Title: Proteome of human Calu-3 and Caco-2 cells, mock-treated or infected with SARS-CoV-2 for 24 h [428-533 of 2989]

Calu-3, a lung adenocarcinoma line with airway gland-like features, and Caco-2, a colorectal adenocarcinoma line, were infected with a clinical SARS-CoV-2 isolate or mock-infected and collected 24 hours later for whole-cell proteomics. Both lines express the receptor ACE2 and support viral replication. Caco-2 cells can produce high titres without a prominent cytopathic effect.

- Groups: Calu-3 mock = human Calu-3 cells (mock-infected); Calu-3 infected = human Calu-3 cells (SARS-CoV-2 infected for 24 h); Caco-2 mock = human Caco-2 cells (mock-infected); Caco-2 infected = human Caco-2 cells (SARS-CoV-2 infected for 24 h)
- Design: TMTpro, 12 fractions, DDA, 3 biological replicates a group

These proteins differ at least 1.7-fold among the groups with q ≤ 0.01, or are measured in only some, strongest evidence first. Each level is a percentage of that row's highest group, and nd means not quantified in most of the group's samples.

GLO1 (Lactoylglutathione lyase): Calu-3 mock = 31, Calu-3 infected = 87, Caco-2 mock = 100, Caco-2 infected = 95; PCDHGB6 (Protocadherin gamma-B6): Calu-3 mock = 100, Calu-3 infected = 46, Caco-2 mock = 25, Caco-2 infected = 28; OLA1 (Obg-like ATPase 1): Calu-3 mock = 31, Calu-3 infected = 65, Caco-2 mock = 100, Caco-2 infected = 95; SWAP70 (Switch-associated protein 70): Calu-3 mock = 33, Calu-3 infected = 54, Caco-2 mock = 100, Caco-2 infected = 99; NIPSNAP1 (Protein NipSnap homolog 1): Calu-3 mock = 100, Calu-3 infected = 82, Caco-2 mock = 33, Caco-2 infected = 33; FKBP9 (Peptidyl-prolyl cis-trans isomerase FKBP9): Calu-3 mock = 100, Calu-3 infected = 73, Caco-2 mock = 32, Caco-2 infected = 35; MAPK14 (Mitogen-activated protein kinase 14): Calu-3 mock = 32, Calu-3 infected = 59, Caco-2 mock = 100, Caco-2 infected = 93; PAIP2 (Polyadenylate-binding protein-interacting protein 2): Calu-3 mock = 27, Calu-3 infected = 28, Caco-2 mock = 100, Caco-2 infected = 87; DPP3 (Dipeptidyl peptidase 3): Calu-3 mock = 32, Calu-3 infected = 56, Caco-2 mock = 100, Caco-2 infected = 92; TRIM47 (E3 ubiquitin-protein ligase TRIM47): Calu-3 mock = 54, Calu-3 infected = 100, Caco-2 mock = 28, Caco-2 infected = 26; SLC2A2 (Solute carrier family 2, facilitated glucose transporter member 2): Calu-3 mock = 31, Calu-3 infected = 28, Caco-2 mock = 95, Caco-2 infected = 100; CYP4V2 (Cytochrome P450 4V2): Calu-3 mock = 100, Calu-3 infected = 78, Caco-2 mock = 24, Caco-2 infected = 22; ARHGAP17 (Rho GTPase-activating protein 17): Calu-3 mock = 33, Calu-3 infected = 48, Caco-2 mock = 100, Caco-2 infected = 93; GAA (Lysosomal alpha-glucosidase): Calu-3 mock = 100, Calu-3 infected = 90, Caco-2 mock = 33, Caco-2 infected = 36; ABCG2 (Broad substrate specificity ATP-binding cassette transporter ABCG2): Calu-3 mock = 28, Calu-3 infected = 31, Caco-2 mock = 98, Caco-2 infected = 100; TMUB2 (Transmembrane and ubiquitin-like domain-containing protein 2): Calu-3 mock = 100, Calu-3 infected = 72, Caco-2 mock = 30, Caco-2 infected = 31; ITPR3 (Inositol 1,4,5-trisphosphate-gated calcium channel ITPR3): Calu-3 mock = 100, Calu-3 infected = 87, Caco-2 mock = 30, Caco-2 infected = 32; ADAM9 (Disintegrin and metalloproteinase domain-containing protein 9): Calu-3 mock = 100, Calu-3 infected = 60, Caco-2 mock = 29, Caco-2 infected = 32; CYBA (Cytochrome b-245 light chain): Calu-3 mock = 100, Calu-3 infected = 32, Caco-2 mock = 33, Caco-2 infected = 35; EIF4H (Eukaryotic translation initiation factor 4H): Calu-3 mock = 29, Calu-3 infected = 47, Caco-2 mock = 100, Caco-2 infected = 96; rep (Replicase polyprotein 1ab) from Severe acute respiratory syndrome coronavirus 2: Calu-3 mock = nd, Calu-3 infected = 100, Caco-2 mock = nd, Caco-2 infected = 30; ATIC (Bifunctional purine biosynthesis protein ATIC): Calu-3 mock = 33, Calu-3 infected = 62, Caco-2 mock = 100, Caco-2 infected = 96; CTNND2 (Catenin delta-2): Calu-3 mock = 100, Calu-3 infected = 95, Caco-2 mock = 27, Caco-2 infected = 29; HEXA (Beta-hexosaminidase subunit alpha): Calu-3 mock = 100, Calu-3 infected = 76, Caco-2 mock = 30, Caco-2 infected = 29; SYTL4 (Synaptotagmin-like protein 4): Calu-3 mock = 100, Calu-3 infected = 86, Caco-2 mock = 27, Caco-2 infected = 26; ADH5 (Alcohol dehydrogenase class-3): Calu-3 mock = 31, Calu-3 infected = 67, Caco-2 mock = 100, Caco-2 infected = 94.
PRSS23 (Serine protease 23): Calu-3 mock = 41, Calu-3 infected = 33, Caco-2 mock = 88, Caco-2 infected = 100; LGMN (Legumain): Calu-3 mock = 100, Calu-3 infected = 61, Caco-2 mock = 29, Caco-2 infected = 33; PCSK9 (Proprotein convertase subtilisin/kexin type 9): Calu-3 mock = 100, Calu-3 infected = 29, Caco-2 mock = 37, Caco-2 infected = 37; GRN (Progranulin): Calu-3 mock = 100, Calu-3 infected = 32, Caco-2 mock = 48, Caco-2 infected = 48; ATP7A (Copper-transporting ATPase 1): Calu-3 mock = 100, Calu-3 infected = 80, Caco-2 mock = 33, Caco-2 infected = 34; IDH2 (Isocitrate dehydrogenase [NADP], mitochondrial): Calu-3 mock = 100, Calu-3 infected = 85, Caco-2 mock = 33, Caco-2 infected = 34; PAFAH1B3 (Platelet-activating factor acetylhydrolase IB subunit alpha1): Calu-3 mock = 33, Calu-3 infected = 62, Caco-2 mock = 100, Caco-2 infected = 94; CLDN3 (Claudin-3): Calu-3 mock = 100, Calu-3 infected = 75, Caco-2 mock = 32, Caco-2 infected = 33; EEF1B2 (Elongation factor 1-beta): Calu-3 mock = 29, Calu-3 infected = 58, Caco-2 mock = 100, Caco-2 infected = 100; ITPRID2 (Protein ITPRID2): Calu-3 mock = 100, Calu-3 infected = 81, Caco-2 mock = 34, Caco-2 infected = 35; C1GALT1 (Glycoprotein-N-acetylgalactosamine 3-beta-galactosyltransferase 1): Calu-3 mock = 100, Calu-3 infected = 79, Caco-2 mock = 33, Caco-2 infected = 36; PARVA (Alpha-parvin): Calu-3 mock = 33, Calu-3 infected = 46, Caco-2 mock = 94, Caco-2 infected = 100; PSMB8 (Proteasome subunit beta type-8): Calu-3 mock = 67, Calu-3 infected = 100, Caco-2 mock = 31, Caco-2 infected = 36; PTOV1 (Prostate tumor-overexpressed gene 1 protein): Calu-3 mock = 55, Calu-3 infected = 22, Caco-2 mock = 91, Caco-2 infected = 100; TPMT (Thiopurine S-methyltransferase): Calu-3 mock = 33, Calu-3 infected = 65, Caco-2 mock = 99, Caco-2 infected = 100; PIN1 (Peptidyl-prolyl cis-trans isomerase NIMA-interacting 1): Calu-3 mock = 31, Calu-3 infected = 67, Caco-2 mock = 100, Caco-2 infected = 89; COPB1 (Coatomer subunit beta): Calu-3 mock = 33, Calu-3 infected = 54, Caco-2 mock = 100, Caco-2 infected = 99; LRRN4 (Leucine-rich repeat neuronal protein 4): Calu-3 mock = 30, Calu-3 infected = 38, Caco-2 mock = 100, Caco-2 infected = 95; CSRP1 (Cysteine and glycine-rich protein 1): Calu-3 mock = 31, Calu-3 infected = 58, Caco-2 mock = 100, Caco-2 infected = 88; PAFAH1B1 (Platelet-activating factor acetylhydrolase IB subunit beta): Calu-3 mock = 32, Calu-3 infected = 57, Caco-2 mock = 100, Caco-2 infected = 95; GAPDH (Glyceraldehyde-3-phosphate dehydrogenase): Calu-3 mock = 30, Calu-3 infected = 63, Caco-2 mock = 100, Caco-2 infected = 94; TBCA (Tubulin-specific chaperone A): Calu-3 mock = 30, Calu-3 infected = 60, Caco-2 mock = 100, Caco-2 infected = 87; UFC1 (Ubiquitin-fold modifier-conjugating enzyme 1): Calu-3 mock = 31, Calu-3 infected = 57, Caco-2 mock = 100, Caco-2 infected = 86; ITPA (Inosine triphosphate pyrophosphatase): Calu-3 mock = 33, Calu-3 infected = 55, Caco-2 mock = 100, Caco-2 infected = 91; DPY19L1 (Protein C-mannosyl-transferase DPY19L1): Calu-3 mock = 100, Calu-3 infected = 81, Caco-2 mock = 33, Caco-2 infected = 35; MAFK (Transcription factor MafK): Calu-3 mock = 100, Calu-3 infected = 74, Caco-2 mock = 28, Caco-2 infected = 31.
AARS1 (Alanine--tRNA ligase, cytoplasmic): Calu-3 mock = 34, Calu-3 infected = 56, Caco-2 mock = 100, Caco-2 infected = 95; PLOD3 (Multifunctional procollagen lysine hydroxylase and glycosyltransferase LH3): Calu-3 mock = 100, Calu-3 infected = 75, Caco-2 mock = 33, Caco-2 infected = 33; PLBD1 (Phospholipase B-like 1): Calu-3 mock = 100, Calu-3 infected = 65, Caco-2 mock = 25, Caco-2 infected = 27; RCC1 (Regulator of chromosome condensation): Calu-3 mock = 100, Calu-3 infected = 86, Caco-2 mock = 34, Caco-2 infected = 36; HSD17B11 (Estradiol 17-beta-dehydrogenase 11): Calu-3 mock = 100, Calu-3 infected = 85, Caco-2 mock = 34, Caco-2 infected = 36; RANBP1 (Ran-specific GTPase-activating protein): Calu-3 mock = 33, Calu-3 infected = 62, Caco-2 mock = 98, Caco-2 infected = 100; KCNN4 (Intermediate conductance calcium-activated potassium channel protein 4): Calu-3 mock = 100, Calu-3 infected = 58, Caco-2 mock = 31, Caco-2 infected = 24; EPHA2 (Ephrin type-A receptor 2): Calu-3 mock = 100, Calu-3 infected = 73, Caco-2 mock = 34, Caco-2 infected = 37; SCRN1 (Secernin-1): Calu-3 mock = 34, Calu-3 infected = 82, Caco-2 mock = 100, Caco-2 infected = 98; ABCB1 (ATP-dependent translocase ABCB1): Calu-3 mock = 35, Calu-3 infected = 38, Caco-2 mock = 94, Caco-2 infected = 100; DNAJC10 (DnaJ homolog subfamily C member 10): Calu-3 mock = 100, Calu-3 infected = 80, Caco-2 mock = 34, Caco-2 infected = 36; SARG (Specifically androgen-regulated gene protein): Calu-3 mock = 67, Calu-3 infected = 100, Caco-2 mock = 28, Caco-2 infected = 29; FAR2 (Fatty acyl-CoA reductase 2): Calu-3 mock = 100, Calu-3 infected = 83, Caco-2 mock = 36, Caco-2 infected = 31; PITPNA (Phosphatidylinositol transfer protein alpha isoform): Calu-3 mock = 34, Calu-3 infected = 54, Caco-2 mock = 100, Caco-2 infected = 96; CDV3 (Protein CDV3 homolog): Calu-3 mock = 34, Calu-3 infected = 71, Caco-2 mock = 100, Caco-2 infected = 99; GPAT4 (Glycerol-3-phosphate acyltransferase 4): Calu-3 mock = 100, Calu-3 infected = 77, Caco-2 mock = 35, Caco-2 infected = 35; SERPINA5 (Plasma serine protease inhibitor): Calu-3 mock = 100, Calu-3 infected = 47, Caco-2 mock = 29, Caco-2 infected = 30; COA7 (Cytochrome c oxidase assembly factor 7): Calu-3 mock = 100, Calu-3 infected = 68, Caco-2 mock = 31, Caco-2 infected = 37; SPCS3 (Signal peptidase complex subunit 3): Calu-3 mock = 100, Calu-3 infected = 80, Caco-2 mock = 34, Caco-2 infected = 34; PDE1C (Dual specificity calcium/calmodulin-dependent 3',5'-cyclic nucleotide phosphodiesterase 1C): Calu-3 mock = 63, Calu-3 infected = 100, Caco-2 mock = 31, Caco-2 infected = 31; NT5C2 (Cytosolic purine 5'-nucleotidase): Calu-3 mock = 34, Calu-3 infected = 50, Caco-2 mock = 100, Caco-2 infected = 98; PARP14 (Protein mono-ADP-ribosyltransferase PARP14): Calu-3 mock = 34, Calu-3 infected = 39, Caco-2 mock = 62, Caco-2 infected = 100; PCMT1 (Protein-L-isoaspartate(D-aspartate) O-methyltransferase): Calu-3 mock = 34, Calu-3 infected = 58, Caco-2 mock = 100, Caco-2 infected = 90; LRATD2 (Protein LRATD2): Calu-3 mock = 94, Calu-3 infected = 100, Caco-2 mock = 32, Caco-2 infected = 34; ATP5IF1 (ATPase inhibitor, mitochondrial): Calu-3 mock = 100, Calu-3 infected = 76, Caco-2 mock = 26, Caco-2 infected = 33; BCAM (Basal cell adhesion molecule): Calu-3 mock = 40, Calu-3 infected = 34, Caco-2 mock = 100, Caco-2 infected = 97.
FLNC (Filamin-C): Calu-3 mock = 35, Calu-3 infected = 39, Caco-2 mock = 100, Caco-2 infected = 100; AASDHPPT (L-aminoadipate-semialdehyde dehydrogenase-phosphopantetheinyl transferase): Calu-3 mock = 35, Calu-3 infected = 47, Caco-2 mock = 100, Caco-2 infected = 96; LXN (Latexin): Calu-3 mock = 47, Calu-3 infected = 100, Caco-2 mock = 33, Caco-2 infected = 29; TAGLN2 (Transgelin-2): Calu-3 mock = 32, Calu-3 infected = 62, Caco-2 mock = 100, Caco-2 infected = 94; GSTA1 (Glutathione S-transferase A1): Calu-3 mock = 40, Calu-3 infected = 29, Caco-2 mock = 99, Caco-2 infected = 100; SLFN5 (Schlafen family member 5): Calu-3 mock = 74, Calu-3 infected = 100, Caco-2 mock = 31, Caco-2 infected = 35; COPG1 (Coatomer subunit gamma-1): Calu-3 mock = 34, Calu-3 infected = 52, Caco-2 mock = 100, Caco-2 infected = 98; HEBP2 (Heme-binding protein 2): Calu-3 mock = 34, Calu-3 infected = 53, Caco-2 mock = 100, Caco-2 infected = 92; QSOX1 (Sulfhydryl oxidase 1): Calu-3 mock = 100, Calu-3 infected = 44, Caco-2 mock = 30, Caco-2 infected = 30; PLCB1 (1-phosphatidylinositol 4,5-bisphosphate phosphodiesterase beta-1): Calu-3 mock = 34, Calu-3 infected = 41, Caco-2 mock = 93, Caco-2 infected = 100; TP53 (Cellular tumor antigen p53): Calu-3 mock = 100, Calu-3 infected = 41, Caco-2 mock = 26, Caco-2 infected = 26; MMUT (Methylmalonyl-CoA mutase, mitochondrial): Calu-3 mock = 100, Calu-3 infected = 73, Caco-2 mock = 35, Caco-2 infected = 35; MYADM (Myeloid-associated differentiation marker): Calu-3 mock = 100, Calu-3 infected = 84, Caco-2 mock = 34, Caco-2 infected = 35; UBE2C (Ubiquitin-conjugating enzyme E2 C): Calu-3 mock = 29, Calu-3 infected = 29, Caco-2 mock = 100, Caco-2 infected = 80; PLXNC1 (Plexin-C1): Calu-3 mock = 34, Calu-3 infected = 37, Caco-2 mock = 100, Caco-2 infected = 100; ARSA (Arylsulfatase A): Calu-3 mock = 100, Calu-3 infected = 76, Caco-2 mock = 24, Caco-2 infected = 29; CMTM6 (CKLF-like MARVEL transmembrane domain-containing protein 6): Calu-3 mock = 100, Calu-3 infected = 79, Caco-2 mock = 27, Caco-2 infected = 27; HMGB2 (High mobility group protein B2): Calu-3 mock = 27, Calu-3 infected = 49, Caco-2 mock = 91, Caco-2 infected = 100; PHLDA1 (Pleckstrin homology-like domain family A member 1): Calu-3 mock = 78, Calu-3 infected = 100, Caco-2 mock = 33, Caco-2 infected = 30; DTX3L (E3 ubiquitin-protein ligase DTX3L): Calu-3 mock = 34, Calu-3 infected = 42, Caco-2 mock = 58, Caco-2 infected = 100; RDH11 (Retinol dehydrogenase 11): Calu-3 mock = 100, Calu-3 infected = 76, Caco-2 mock = 33, Caco-2 infected = 34; KTN1 (Kinectin): Calu-3 mock = 100, Calu-3 infected = 76, Caco-2 mock = 34, Caco-2 infected = 36; AAMP (Angio-associated migratory cell protein): Calu-3 mock = 35, Calu-3 infected = 46, Caco-2 mock = 100, Caco-2 infected = 97; GNPDA1 (Glucosamine-6-phosphate deaminase 1): Calu-3 mock = 34, Calu-3 infected = 62, Caco-2 mock = 100, Caco-2 infected = 95; HSD17B4 (Peroxisomal multifunctional enzyme type 2): Calu-3 mock = 100, Calu-3 infected = 82, Caco-2 mock = 35, Caco-2 infected = 37; DLST (Dihydrolipoyllysine-residue succinyltransferase component of 2-oxoglutarate dehydrogenase complex, mitochondrial): Calu-3 mock = 100, Calu-3 infected = 84, Caco-2 mock = 35, Caco-2 infected = 36.
PRDX2 (Peroxiredoxin-2): Calu-3 mock = 30, Calu-3 infected = 55, Caco-2 mock = 100, Caco-2 infected = 86; SDC4 (Syndecan-4): Calu-3 mock = 72, Calu-3 infected = 33, Caco-2 mock = 100, Caco-2 infected = 81.